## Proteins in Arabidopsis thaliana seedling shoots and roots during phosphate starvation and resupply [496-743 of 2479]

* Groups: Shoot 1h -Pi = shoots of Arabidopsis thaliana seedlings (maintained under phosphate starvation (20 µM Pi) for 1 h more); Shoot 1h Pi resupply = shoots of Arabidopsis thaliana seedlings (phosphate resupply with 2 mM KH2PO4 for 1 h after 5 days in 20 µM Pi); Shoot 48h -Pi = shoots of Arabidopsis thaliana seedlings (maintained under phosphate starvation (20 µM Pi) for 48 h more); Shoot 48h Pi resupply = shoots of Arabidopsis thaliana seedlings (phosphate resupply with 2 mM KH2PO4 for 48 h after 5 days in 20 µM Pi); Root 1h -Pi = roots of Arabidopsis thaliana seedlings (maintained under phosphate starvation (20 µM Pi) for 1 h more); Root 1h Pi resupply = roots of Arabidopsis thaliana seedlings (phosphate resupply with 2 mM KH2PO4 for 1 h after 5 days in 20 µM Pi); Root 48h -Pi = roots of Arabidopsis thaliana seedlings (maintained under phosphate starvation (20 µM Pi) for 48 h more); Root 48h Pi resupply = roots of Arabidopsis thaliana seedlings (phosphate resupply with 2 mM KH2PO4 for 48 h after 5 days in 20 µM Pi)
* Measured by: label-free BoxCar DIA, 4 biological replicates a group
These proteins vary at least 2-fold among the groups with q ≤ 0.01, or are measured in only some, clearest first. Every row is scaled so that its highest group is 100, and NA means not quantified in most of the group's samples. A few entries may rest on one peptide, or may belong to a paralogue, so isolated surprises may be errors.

gene,accession,protein,Shoot 1h -Pi,Shoot 1h Pi resupply,Shoot 48h -Pi,Shoot 48h Pi resupply,Root 1h -Pi,Root 1h Pi resupply,Root 48h -Pi,Root 48h Pi resupply
PEX11D,O80845,Peroxisomal membrane protein 11D,87,81,84,100,9,10,12,12
GAPCP2,Q5E924,"Glyceraldehyde-3-phosphate dehydrogenase GAPCP2, chloroplastic",27,26,28,22,97,97,100,91
CLPR3,Q8L770,"ATP-dependent Clp protease proteolytic subunit-related protein 3, chloroplastic",82,85,100,79,18,19,19,17
TSC10A,Q0WRJ2,3-dehydrosphinganine reductase TSC10A,11,15,10,20,65,86,100,68
CRRSP38,Q9LRJ9,Cysteine-rich repeat secretory protein 38,78,96,100,81,17,14,17,19
rps15,P56805,Small ribosomal subunit protein uS15c,10,27,22,100,2,NA,NA,3
AT1G36390.1,AT1G36390.1,,85,93,82,100,9,9,12,13
At1g51840,AT1G51840,Malectin-like domain-containing protein,16,18,17,6,84,89,100,71
At1g28510,AT1G28510,(thale cress) hypothetical protein,NA,<1,NA,NA,100,NA,NA,NA
LIL3.1,Q9SYX1,"Light-harvesting complex-like protein 3 isotype 1, chloroplastic",17,91,100,100,NA,3,3,NA
At3g50270,AT3G50270,HXXXD-type acyl-transferase family protein,42,60,67,100,NA,4,NA,NA
At3g15360,Q9SEU6,"Thioredoxin M4, chloroplastic",58,98,87,100,4,10,5,10
MES1,Q8S8S9,Methylesterase 1,16,10,13,10,97,74,62,100
VSP1,O49195,Vegetative storage protein 1,80,47,100,52,12,12,23,11
UGT71B7,Q9LSY5,UDP-glycosyltransferase 71B7,63,55,58,100,3,4,NA,5
CAO,O22265,"Signal recognition particle 43 kDa protein, chloroplastic",53,100,87,70,NA,9,5,8
CXE12,Q9SMN0,Probable carboxylesterase 12,92,97,89,100,20,17,18,22
At1g45015,AT1G45015,MD-2-related lipid recognition domain-containing protein,16,2,10,9,100,46,44,95
At5g14150,AT5G14150,DUF642 domain-containing protein,12,12,19,10,100,95,82,99
VDE1,Q39249,"Violaxanthin de-epoxidase, chloroplastic",95,79,96,100,4,9,15,6
At5g45210,AT5G45210,Disease resistance protein (TIR-NBS-LRR class) family,1,3,27,12,100,60,38,55
CLH1,O22527,Chlorophyllase-1,82,62,100,69,4,5,5,10
MFP1,Q9LW85,MAR-binding filament-like protein 1,100,100,84,91,18,18,16,16
PER57,Q43729,Peroxidase 57,27,23,25,13,100,96,86,88
PME24,Q9SG77,Putative pectinesterase/pectinesterase inhibitor 24,22,21,21,9,100,81,59,51
BFRUCT3,Q43348,"Acid beta-fructofuranosidase 3, vacuolar",23,21,19,16,100,86,76,89
JAL35,O04309,Jacalin-related lectin 35,100,99,98,92,25,21,30,27
PME3,O49006,Pectinesterase/pectinesterase inhibitor 3,98,94,100,75,31,28,30,21
AT2G26740.1,AT2G26740.1,,79,73,100,93,17,10,15,18
PAT1,Q02166,"Anthranilate phosphoribosyltransferase, chloroplastic",82,86,100,81,24,22,30,22
At1g12010,O65378,1-aminocyclopropane-1-carboxylate oxidase 3,9,9,7,8,45,46,41,100
PER35,Q96510,Peroxidase 35,20,17,20,12,100,91,99,85
XYL1,Q9S7Y7,Alpha-xylosidase 1,94,100,86,79,35,34,30,26
LPR2,Q949X9,Multicopper oxidase LPR2,100,83,88,76,22,19,24,17
At2g39080,AT2G39080,Uncharacterized protein At2g39080,80,100,99,79,22,16,19,16
P2,Q39173,NADP-dependent alkenal double bond reductase P2,100,93,100,95,21,19,21,17
TL17,P81760,"Thylakoid lumenal 17.4 kDa protein, chloroplastic",50,90,41,100,5,4,13,6
At5g58030,AT5G58030,Trafficking protein particle complex subunit,5,11,16,5,89,66,79,100
At5g61510,AT5G61510,Probable quinone oxidoreductase,67,87,100,62,21,22,26,24
PLP1,O23179,Patatin-like protein 1,22,18,24,16,96,85,79,100
FAD6,P46312,"Omega-6 fatty acid desaturase, chloroplastic",83,75,63,100,10,6,16,11
ABC1K7,B9DGY1,"Protein ACTIVITY OF BC1 COMPLEX KINASE 7, chloroplastic",55,100,69,45,4,NA,5,9
ARC6,Q9FIG9,"Protein ACCUMULATION AND REPLICATION OF CHLOROPLASTS 6, chloroplastic",83,61,100,69,12,6,12,11
RPP1C,Q8LEQ0,Large ribosomal subunit protein P1y,18,11,21,44,70,84,84,100
OVA3,Q9FEA2,"Glutamate--tRNA ligase, chloroplastic/mitochondrial",64,64,70,100,14,19,19,22
ABCI12,Q944H2,"Protein ABCI12, chloroplastic",70,89,100,96,19,17,13,13
At2g43945,AT2G43945,Cysteine sulfinate desulfinase/cysteine desulfurase and related enzymes,90,95,100,76,12,15,11,15
At2g39530,Q8GWD5,CASP-like protein 4D1,40,23,22,12,100,68,81,96
CPFTSY,O80842,"Cell division protein FtsY homolog, chloroplastic",89,71,100,55,18,16,13,15
SYNO,O48593,"Asparagine--tRNA ligase, chloroplastic/mitochondrial",80,92,82,100,17,17,16,18
ISPH,Q94B35,"4-hydroxy-3-methylbut-2-enyl diphosphate reductase, chloroplastic",87,100,73,67,26,24,29,20
At2g46140,O82355,Desiccation-related protein At2g46140,20,21,25,17,97,100,99,79
DPE1,Q9LV91,"4-alpha-glucanotransferase DPE1, chloroplastic/amyloplastic",100,98,90,73,22,17,23,18
ATX3,Q9M364,Histone-lysine N-methyltransferase ATX3,19,15,24,13,85,100,81,85
LLP,Q9LZF5,Lectin-like protein,100,48,92,57,11,3,NA,15
EGY2,Q9FFK3,"Probable zinc metalloprotease EGY2, chloroplastic",56,82,100,39,18,2,9,27
At4g13550,AT4G13550,Uncharacterized protein At4g13550,87,50,100,37,21,8,15,7
TPS08,O65435,Terpenoid synthase 8,25,18,15,11,86,86,100,44
G6PD1,Q43727,"Glucose-6-phosphate 1-dehydrogenase 1, chloroplastic",32,100,69,87,7,9,7,4
PER44,Q93V93,Peroxidase 44,27,21,29,11,98,100,85,74
ABCI6,Q9CAF5,"ABC transporter I family member 6, chloroplastic",79,85,100,91,22,19,22,23
JAL22,O80950,Jacalin-related lectin 22,94,100,61,70,17,17,25,24
GSTU6,Q9ZW26,Glutathione S-transferase U6,9,7,13,19,100,88,87,97
TIC20-V,Q9FM67,"Protein TIC 20-v, chloroplastic",80,95,84,100,5,NA,NA,NA
PNP1,Q8GZQ3,"Polyribonucleotide nucleotidyltransferase 1, chloroplastic",100,92,81,81,12,16,13,18
CHI1,P41088,Chalcone--flavanone isomerase 1,100,98,93,73,25,20,22,19
APC3/APC2,Q9LY28,Calcium-dependent mitochondrial ATP-magnesium/phosphate carrier protein 3,100,87,80,64,15,18,8,8
GLL22,Q1H583,GDSL esterase/lipase 22,22,18,20,17,77,75,64,100
CTPA1,F4KHG6,"Carboxyl-terminal-processing peptidase 1, chloroplastic",77,79,79,100,4,NA,5,NA
CYP74A,Q96242,"Allene oxide synthase, chloroplastic",85,73,95,100,24,20,18,23
TIC20-II,O82251,"Protein TIC 20-II, chloroplastic",88,95,100,85,23,21,23,22
MGD3,Q9SI93,"Monogalactosyldiacylglycerol synthase 3, chloroplastic",73,36,100,4,33,13,28,11
At3g43540,AT3G43540,Initiation factor 4F subunit (DUF1350),65,85,100,64,16,16,19,22
AOX1A,Q39219,"Ubiquinol oxidase 1a, mitochondrial",77,67,100,33,23,17,19,32
PSRP2,Q8VYM4,Small ribosomal subunit protein cS22,65,73,51,100,8,9,10,12
AT5G37360.1,AT5G37360.1,,71,100,79,55,NA,NA,3,NA
VIP2,F4HQA1,Protein PAF1 homolog,66,82,100,33,9,2,2,4
FKBP19,Q9LYR5,"Peptidyl-prolyl cis-trans isomerase FKBP19, chloroplastic",72,100,48,74,8,NA,8,6
GLDP1,Q94B78,"Glycine dehydrogenase (decarboxylating) 1, mitochondrial",80,95,100,70,25,31,29,28
BOP1,F4IH25,Ribosome biogenesis protein BOP1 homolog,32,21,15,66,82,100,74,95
AGT2,Q940M2,"Alanine--glyoxylate aminotransferase 2 homolog 1, mitochondrial",24,19,30,20,77,81,88,100
XTH14,Q9ZSU4,Xyloglucan endotransglucosylase/hydrolase protein 14,24,24,23,12,91,100,67,52
RH22,Q944S1,DEAD-box ATP-dependent RNA helicase 22,23,28,25,100,10,15,13,18
SFR2,Q93Y07,"Galactolipid galactosyltransferase SFR2, chloroplastic",67,86,100,77,26,25,28,24
PXMT1,Q9C9M3,Paraxanthine methyltransferase 1,94,100,37,97,4,NA,17,7
PER69,Q96511,Peroxidase 69,27,27,24,18,75,78,100,93
TGA9,Q93XM6,Transcription factor TGA9,NA,NA,NA,11,88,76,100,87
At2g44640,AT2G44640,Expressed protein,84,91,89,100,25,22,28,23
RPL1,Q9LY66,Large ribosomal subunit protein uL1c,23,28,22,100,8,6,5,7
ISA1,O04196,"Isoamylase 1, chloroplastic",73,100,90,67,19,15,23,13
OVA5,Q9LJE2,"Lysine--tRNA ligase, chloroplastic/mitochondrial",75,81,65,100,20,23,21,24
OVA4,Q8RXE9,"Tryptophan--tRNA ligase, chloroplastic/mitochondrial",87,100,93,74,8,7,11,7
MLP34,Q9SSK7,MLP-like protein 34,44,36,33,19,86,100,86,83
FTSHI4,F4KF14,"Probable inactive ATP-dependent zinc metalloprotease FTSHI 4, chloroplastic",72,80,63,100,18,21,20,18
MLP28,Q9SSK9,MLP-like protein 28,97,100,81,48,17,16,14,19
MAP1B,Q9FV52,"Methionine aminopeptidase 1B, chloroplastic",35,47,23,100,10,6,8,10
ACO4,Q06588,1-aminocyclopropane-1-carboxylate oxidase 4,100,85,74,82,22,19,24,18
At1g35340,AT1G35340,ATP-dependent protease La (LON) domain protein,52,60,63,100,NA,NA,11,4
IF3-2,O82234,"Translation initiation factor IF3-2, chloroplastic",58,89,38,100,NA,4,8,9
FTSZ1,Q42545,"Cell division protein FtsZ homolog 1, chloroplastic",87,100,81,97,25,21,26,23
At2g30695,AT2G30695,peptidylprolyl isomerase,85,84,87,100,11,12,11,14
At4g23670,AT4G23670,Bet v I/Major latex protein domain-containing protein,100,79,82,54,22,26,26,20
At2g44760,AT2G44760,Dihydroorotate dehydrogenase (DUF3598),89,86,66,100,17,19,21,18
JOX3,Q9LY48,Jasmonate-induced oxygenase 3,71,62,100,20,29,18,23,5
PER3,O23044,Peroxidase 3,26,24,20,13,84,100,83,84
GSTU5,P46421,Glutathione S-transferase U5,90,83,100,87,24,21,30,26
USP,Q9C5I1,UDP-sugar pyrophosphorylase,73,87,100,77,22,21,33,31
ACCT2,Q8S4Y1,Acetyl-CoA acetyltransferase 2,37,33,31,25,88,100,83,94
At5g08440,AT5G08440,Transmembrane protein,78,99,100,64,14,20,27,22
JAL41,Q9FGC5,Jacalin-related lectin 41,19,17,9,14,82,69,56,100
STR4A,Q56XR7,"Rhodanese-like domain-containing protein 4A, chloroplastic",24,71,49,100,4,7,NA,6
At2g03980,Q9SIF5,GDSL esterase/lipase At2g03980,59,56,72,100,22,16,17,15
NIR1,Q39161,"Ferredoxin--nitrite reductase, chloroplastic",89,100,77,67,28,33,27,32
GRH1,Q9ZR12,GRR1-like protein 1,28,30,24,24,100,99,91,86
SERGT1,Q8VYF9,Peptidyl serine alpha-galactosyltransferase,31,29,30,21,100,93,96,96
At5g38960,Q9FMA6,Putative germin-like protein subfamily 1 member 12,NA,17,NA,NA,100,32,53,92
PAE12,Q9SFF6,Pectin acetylesterase 12,57,73,72,100,14,19,21,17
ISPD,P69834,"2-C-methyl-D-erythritol 4-phosphate cytidylyltransferase, chloroplastic",87,100,81,88,17,19,21,17
TET9,Q9M0B7,Tetraspanin-9,84,65,100,56,5,NA,12,NA
ISA3,Q9M0S5,"Isoamylase 3, chloroplastic",89,98,100,62,27,20,24,15
ISPE,O81014,"4-diphosphocytidyl-2-C-methyl-D-erythritol kinase, chloroplastic",83,63,100,59,21,8,12,6
ACT2,Q96292,Actin-2,61,100,69,80,10,10,21,10
BCCP2/BCCP1,Q9LLC1,"Biotin carboxyl carrier protein of acetyl-CoA carboxylase 2, chloroplastic",60,100,85,99,15,15,15,8
At5g62340,AT5G62340,(thale cress) hypothetical protein,20,19,24,9,100,99,81,89
TSA1,F4ICX9,TSK-associating protein 1,100,43,76,49,13,9,26,16
At1g56630,AT1G56630,Fungal lipase-type domain-containing protein,28,20,20,6,93,81,100,56
UGT75B2,Q9ZVY5,UDP-glycosyltransferase 75B2,NA,NA,10,NA,63,100,79,63
AT1G45201.1,AT1G45201.1,,95,100,98,82,26,23,34,22
SPD1,F4J3R7,Protein SEEDLING PLASTID DEVELOPMENT 1,100,86,89,15,5,3,3,3
DEGP2,O82261,"Protease Do-like 2, chloroplastic",81,100,92,84,13,21,17,17
At2g20440,AT2G20440,Ypt/Rab-GAP domain of gyp1p superfamily protein,NA,NA,24,8,100,81,93,90
SCPL50,Q9M9Q6,Serine carboxypeptidase-like 50,99,94,100,97,10,7,13,12
At5g45170,AT5G45170,Haloacid dehalogenase-like hydrolase (HAD) superfamily protein,95,97,100,81,28,18,24,19
GSTU10,Q9CA57,Glutathione S-transferase U10,24,18,20,11,58,62,71,100
FATA2,Q9SV64,"Oleoyl-acyl carrier protein thioesterase 2, chloroplastic",50,77,64,100,7,15,8,15
PPDK,O23404,"Pyruvate, phosphate dikinase 1, chloroplastic",85,94,100,89,15,26,17,15
FZL,Q1KPV0,"Probable transmembrane GTPase FZO-like, chloroplastic",84,100,87,90,15,18,21,18
P4H2,F4JAU3,Prolyl 4-hydroxylase 2,30,24,27,20,95,86,81,100
AT3G53990.1,AT3G53990.1,,28,28,34,22,100,92,100,100
LECRK71,Q9S9U1,L-type lectin-domain containing receptor kinase VII.1,62,98,100,79,5,7,13,6
At1g52510,AT1G52510,(thale cress) hypothetical protein,71,90,100,49,12,10,14,12
RGP1,Q9SRT9,UDP-arabinopyranose mutase 1,47,42,37,29,96,89,94,100
IPP2,Q42553,"Isopentenyl-diphosphate Delta-isomerase II, chloroplastic",19,13,24,14,81,100,68,92
At5g48900,Q93WF1,Probable pectate lyase 20,68,100,67,85,23,27,21,15
OEP80,Q9C5J8,"Outer envelope protein 80, chloroplastic",87,100,93,85,32,27,33,25
PPD5,P82715,"PsbP domain-containing protein 5, chloroplastic",80,80,100,71,7,6,10,7
MCTP5,Q9LXU2,Multiple C2 domain and transmembrane region protein 5,9,NA,13,6,86,100,63,74
At5g09550,Q9LXC0,Guanosine nucleotide diphosphate dissociation inhibitor At5g09550,81,100,80,84,16,17,18,20
CRK26,Q9T0J1,Cysteine-rich receptor-like protein kinase 26,100,NA,65,NA,8,6,6,7
At3g08030,AT3G08030,Uncharacterized protein At3g08030,83,100,85,61,24,24,22,21
PGDH3,Q9LT69,"D-3-phosphoglycerate dehydrogenase 3, chloroplastic",100,98,95,64,14,6,8,8
SAG13,Q9ZW18,Senescence-associated protein 13,74,55,100,47,11,10,15,7
WDR5A,Q9M2Z2,COMPASS-like H3K4 histone methylase component WDR5A,NA,67,100,NA,11,8,11,6
At2g41810,AT2G41810,(thale cress) hypothetical protein,100,NA,NA,NA,4,4,17,13
CER2,Q39048,Protein ECERIFERUM 2,89,100,63,61,13,12,11,15
At1g80480,AT1G80480,CobW C-terminal domain-containing protein,54,76,57,100,21,21,18,15
HST,Q9FI78,Shikimate O-hydroxycinnamoyltransferase,28,25,23,28,87,100,81,64
rpoB,P50546,DNA-directed RNA polymerase subunit beta,93,100,81,75,8,6,9,24
SUC1,Q39232,Sucrose transport protein SUC1,100,73,62,84,17,16,16,6
At2g46100,AT2G46100,(thale cress) hypothetical protein,77,100,70,83,12,NA,13,NA
PER16,Q96518,Peroxidase 16,33,28,31,17,100,98,95,84
At1g43910,Q9LP11,AAA-ATPase At1g43910,87,78,100,56,17,21,10,29
At4g14100,Q67YC9,Uncharacterized protein At4g14100,61,100,83,72,26,9,15,15
TIP2-3,Q9FGL2,Aquaporin TIP2-3,23,23,19,20,100,99,98,80
At3g62110,AT3G62110,AT3g62110,83,100,68,62,19,15,12,19
At2g31390,Q9SID0,Probable fructokinase-1,32,29,30,25,90,100,84,99
PER30,Q9LSY7,Peroxidase 30,33,25,26,20,100,93,88,94
At2g36885,AT2G36885,Expressed protein,85,96,92,100,35,33,34,34
AT3G04260.1,AT3G04260.1,,89,95,83,100,11,9,12,9
At3g51660,AT3G51660,LS1-like protein,89,100,93,68,13,10,16,12
RGP4,Q9LUE6,Probable UDP-arabinopyranose mutase 4,24,20,22,12,76,90,100,81
TPS30,Q9LH31,Terpenoid synthase 30,15,11,20,4,93,100,92,73
FTSZ2-2,Q9LXJ0,"Cell division protein FtsZ homolog 2-2, chloroplastic",63,63,77,100,26,19,25,24
At1g67280,Q8W593,"Probable lactoylglutathione lyase, chloroplastic",98,96,100,78,25,27,26,25
At1g33700,AT1G33700,Non-lysosomal glucosylceramidase,25,25,16,9,84,100,68,79
CTPA2,O23614,"Carboxyl-terminal-processing peptidase 2, chloroplastic",14,100,39,41,5,NA,7,3
At1g26550,AT1G26550,Peptidyl-prolyl cis-trans isomerase,100,18,40,46,5,5,8,7
ILL2,P54970,IAA-amino acid hydrolase ILR1-like 2,30,30,28,15,99,83,92,100
RAF1.1,Q9LKR8,"Rubisco accumulation factor 1.1, chloroplastic",91,89,86,100,8,17,4,6
DXR,Q9XFS9,"1-deoxy-D-xylulose 5-phosphate reductoisomerase, chloroplastic",83,96,88,100,26,29,31,29
At1g78820,Q9ZVA1,EP1-like glycoprotein 1,99,100,100,86,17,16,22,27
At2g23540,O80470,GDSL esterase/lipase At2g23540,51,10,8,2,74,26,100,16
PER22,P24102,Peroxidase 22,36,24,30,16,100,78,82,96
AT1G56050.1,AT1G56050.1,,64,96,76,100,18,22,19,17
HP30-1,Q9SCK3,Chloroplastic import inner membrane translocase subunit HP30-1,68,93,68,100,21,24,20,24
FER4,Q9S756,"Ferritin-4, chloroplastic",88,90,100,75,19,20,19,19
At1g71810,Q94BU1,"Uncharacterized aarF domain-containing protein kinase At1g71810, chloroplastic",50,100,63,70,15,NA,6,NA
At4g23590,Q8VYP2,Probable aminotransferase TAT4,21,26,16,15,100,85,78,86
PTAC2,Q9S7Q2,"Pentatricopeptide repeat-containing protein At1g74850, chloroplastic",47,67,50,100,5,4,8,7
GLUTRBP,Q9LU39,"Glutamyl-tRNA reductase-binding protein, chloroplastic",47,51,56,100,13,16,12,8
ABCG22,Q93YS4,ABC transporter G family member 22,42,63,100,15,3,NA,8,NA
FLA6,Q9SIL7,Fasciclin-like arabinogalactan protein 6,20,8,11,9,100,99,51,75
FHY,Q84MD8,Bifunctional riboflavin kinase/FMN phosphatase,83,100,91,59,39,35,38,27
AT3G61820.1,AT3G61820.1,,90,100,77,91,23,17,24,17
GAD1,Q42521,Glutamate decarboxylase 1,51,44,47,30,98,94,100,97
At4g33120,AT4G33120,Uncharacterized protein,24,16,17,17,85,74,73,100
PPD1,O23403,"PsbP domain-containing protein 1, chloroplastic",51,100,69,57,NA,NA,NA,10
UGT84A2,Q9LVF0,UDP-glycosyltransferase 84A2,68,66,100,17,24,22,22,13
ndhJ,P56754,"NAD(P)H-quinone oxidoreductase subunit J, chloroplastic",31,52,100,31,2,NA,NA,NA
ABCI7,Q9LQK7,"Protein ABCI7, chloroplastic",66,96,100,91,23,16,26,21
RD21C,Q9LT78,Probable cysteine protease RD21C,26,19,19,14,90,87,75,100
PUX8,F4JPR7,Plant UBX domain-containing protein 8,60,51,100,71,13,14,24,6
SEOA,Q93XX2,Protein SIEVE ELEMENT OCCLUSION A,32,30,32,16,85,88,100,58
CBBY,Q94K71,CBBY-like protein,62,100,84,99,14,NA,11,12
CP31B,Q9FGS0,"RNA-binding protein CP31B, chloroplastic",100,98,65,92,9,22,22,18
CBSX1,O23193,"CBS domain-containing protein CBSX1, chloroplastic",83,91,100,94,9,16,14,14
At5g22100,Q9C578,Probable RNA 3'-terminal phosphate cyclase-like protein,11,13,26,54,80,100,70,79
PER8,Q9LNL0,Peroxidase 8,21,16,16,10,100,74,71,51
TIP2-2,Q41975,Probable aquaporin TIP2-2,28,38,23,14,100,82,86,88
At4g28940,AT4G28940,Phosphorylase superfamily protein,33,23,40,12,72,75,100,57
rpl20,P56794,Large ribosomal subunit protein bL20c,35,43,32,100,8,12,9,6
At1g28600,Q94F40,GDSL esterase/lipase At1g28600,39,81,100,67,5,8,5,NA
BG3,F4J270,"Probable glucan endo-1,3-beta-glucosidase BG3",62,100,95,43,5,15,6,NA
APA3,Q9XEC4,Aspartic proteinase A3,26,16,16,15,100,76,53,71
GET3D,Q6DYE4,"ATPase GET3D, chloroplastic",71,70,100,37,17,9,14,8
ycf2-A,P56786,Protein Ycf2,96,100,71,79,21,22,32,30
At1g03680,O48737,"Thioredoxin M1, chloroplastic",71,70,66,100,9,10,8,12
OVA6,Q9FYR6,"Proline--tRNA ligase, chloroplastic/mitochondrial",82,100,95,89,23,20,31,20
At5g66530,AT5G66530,glucose-6-phosphate 1-epimerase,76,94,100,57,33,31,30,26
INVB,Q9SW48,Probable alkaline/neutral invertase B,43,25,47,10,96,100,72,86
At4g36850,AT4G36850,AT4G36850 protein,82,100,67,24,9,12,11,NA
At1g60990,Q681Y3,"Putative transferase At1g60990, chloroplastic",92,97,100,86,19,15,17,11
At5g47840,Q9FIJ7,"Adenylate kinase 2, chloroplastic",64,79,100,69,10,19,7,12
ABCI10,Q8H1R4,ABC transporter I family member 10,78,100,84,100,10,16,17,14
At2g16760,AT2G16760,Calcium-dependent phosphotriesterase superfamily protein,27,32,18,11,100,94,81,86
ENDO1,Q9SXA6,Endonuclease 1,11,11,9,7,100,83,61,66
AT3G52230.1,AT3G52230.1,,77,90,86,100,23,38,31,36
HEMA1,P42804,"Glutamyl-tRNA reductase 1, chloroplastic",63,55,66,100,21,19,21,25
PLGG1,Q9FVQ4,"Plastidal glycolate/glycerate translocator 1, chloroplastic",100,78,82,62,NA,6,9,NA
FTSZ2-1,O82533,"Cell division protein FtsZ homolog 2-1, chloroplastic",51,79,59,100,7,12,9,13
RIBA3,Q9FN89,"Monofunctional riboflavin biosynthesis protein RIBA 3, chloroplastic",31,89,94,100,3,4,6,NA
ABCB25,Q9LVM1,"ABC transporter B family member 25, mitochondrial",100,70,70,73,16,12,24,18
BGLU16,Q9M1D0,Beta-glucosidase 16,33,29,22,23,100,72,68,86
At5g49900,AT5G49900,Non-lysosomal glucosylceramidase,29,29,23,18,91,100,73,96
RALFL22,Q9MA62,Protein RALF-like 22,20,17,18,10,73,79,75,100
At2g14880,AT2G14880,DM2 domain-containing protein,62,56,65,100,15,10,14,14
AT2G23670.1,AT2G23670.1,,63,99,60,100,13,19,11,NA
MFL1,Q9FHX2,"Protein MITOFERRINLIKE 1, chloroplastic",66,74,100,59,16,17,23,8
FBA5,O65581,"Fructose-bisphosphate aldolase 5, cytosolic",53,100,38,29,5,NA,NA,NA
P5CSA,P54887,Delta-1-pyrroline-5-carboxylate synthase A,89,96,100,50,39,36,51,29
PAP4,Q8VYU7,Purple acid phosphatase 4,75,100,64,51,18,15,14,19
OVA2,Q8RXK8,"Isoleucine--tRNA ligase, chloroplastic/mitochondrial",78,94,100,87,33,36,33,29
GAPCP1,Q9SAJ6,"Glyceraldehyde-3-phosphate dehydrogenase GAPCP1, chloroplastic",32,32,30,23,99,86,100,86
At4g15630,Q8L8Z1,CASP-like protein 1E1,61,80,57,100,19,20,19,21
At4g29710,AT4G29710,Alkaline-phosphatase-like family protein,99,100,85,70,26,22,27,23
At5g19110,AT5G19110,Eukaryotic aspartyl protease family protein,22,20,20,18,100,95,74,87
RPL18,Q9SX68,Large ribosomal subunit protein uL18c,74,71,57,100,21,7,23,13
RRF,Q9M1X0,"Ribosome-recycling factor, chloroplastic",92,100,82,83,16,27,28,36